**HILIC positive-mode metabolite profile of Prochlorococcus MED4 cultures infected with cyanophage P-SSP7**

Non-axenic Prochlorococcus MED4 cultures with their associated heterotrophic bacteria were grown without virus or with the T7-like cyanophage P-SSP7 added at a low or high virus-to-host ratio. Particulate polar metabolites were sampled on filters over 48 h and quantified per litre of culture. Glutathione is a major cellular antioxidant.

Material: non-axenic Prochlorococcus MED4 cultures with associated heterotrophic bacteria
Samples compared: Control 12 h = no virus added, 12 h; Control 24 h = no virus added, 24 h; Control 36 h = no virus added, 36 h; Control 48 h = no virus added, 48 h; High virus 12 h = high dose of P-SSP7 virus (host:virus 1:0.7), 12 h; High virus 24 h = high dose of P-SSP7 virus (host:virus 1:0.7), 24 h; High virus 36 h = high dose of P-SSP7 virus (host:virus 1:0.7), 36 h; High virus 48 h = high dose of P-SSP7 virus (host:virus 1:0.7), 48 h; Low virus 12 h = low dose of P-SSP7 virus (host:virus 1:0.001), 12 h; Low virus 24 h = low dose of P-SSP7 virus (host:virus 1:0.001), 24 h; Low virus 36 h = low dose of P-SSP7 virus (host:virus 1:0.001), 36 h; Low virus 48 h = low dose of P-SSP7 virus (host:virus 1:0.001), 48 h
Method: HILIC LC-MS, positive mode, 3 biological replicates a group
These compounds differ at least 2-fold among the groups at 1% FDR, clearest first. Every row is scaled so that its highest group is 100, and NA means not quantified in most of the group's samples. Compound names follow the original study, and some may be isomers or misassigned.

| compound | Control 12 h | Control 24 h | Control 36 h | Control 48 h | High virus 12 h | High virus 24 h | High virus 36 h | High virus 48 h | Low virus 12 h | Low virus 24 h | Low virus 36 h | Low virus 48 h |
| --- | --- | --- | --- | --- | --- | --- | --- | --- | --- | --- | --- | --- |
| Glutathione disulfide | 42 | 40 | 76 | 100 | 9 | 9 | 6 | 2 | 21 | 43 | 42 | 13 |
| Aspartic acid | 65 | 49 | 77 | 100 | 22 | 10 | 5 | 4 | 26 | 58 | 70 | 15 |
| Deoxyadenosine | 5 | 6 | 18 | 10 | 13 | 10 | 51 | 40 | 5 | 8 | 100 | 15 |
| Methionine | 7 | 13 | 48 | 49 | 1 | 15 | 60 | 52 | 6 | 20 | 81 | 100 |
| Hypoxanthine | 6 | 5 | 21 | 18 | 6 | 18 | 63 | 100 | 8 | 9 | 68 | 56 |
| Threonine | 46 | 43 | 100 | 81 | 25 | 12 | 21 | 19 | 23 | 42 | 76 | 40 |
| Proline | 16 | 21 | 23 | 29 | 16 | 42 | 66 | 24 | 16 | 21 | 36 | 100 |
| Cytidine | 26 | 20 | 76 | 51 | 22 | 15 | 47 | 41 | 27 | 23 | 100 | 69 |
| Cytosine | 28 | 18 | 26 | 21 | 37 | 30 | 51 | 83 | 22 | 25 | 100 | 51 |
| Creatine | 100 | 22 | 24 | 17 | 45 | 39 | 21 | 22 | 68 | 27 | 16 | 55 |
| Dimethylsulfoniopropionate | 19 | 21 | 32 | 42 | 14 | 64 | 74 | 100 | 15 | 25 | 66 | 94 |
| Isoleucine | 26 | 20 | 48 | 49 | 15 | 17 | 68 | 47 | 11 | 21 | 70 | 100 |
| Glutamic acid | 70 | 51 | 61 | 100 | 22 | 19 | 20 | 20 | 27 | 62 | 52 | 36 |
| Guanosine | 31 | 35 | 99 | 88 | 28 | 21 | 88 | 64 | 33 | 36 | 100 | 87 |
| Glutamine | 54 | 64 | 80 | 100 | 24 | 48 | 32 | 21 | 25 | 71 | 68 | 97 |
| Adenosine | 41 | 50 | 100 | 92 | 32 | 15 | 44 | 36 | 33 | 45 | 64 | 65 |

In high-virus cultures, glutathione disulfide, aspartic acid and glutamic acid fall to a small fraction of their control levels by 24–48 h. Deoxyadenosine and hypoxanthine rise in infected cultures, which fits the breakdown of host DNA that T7-like phages carry out to recycle nucleotides. Because values are per litre and lysis removes biomass, late drops in infected cultures do not show the content per infected cell.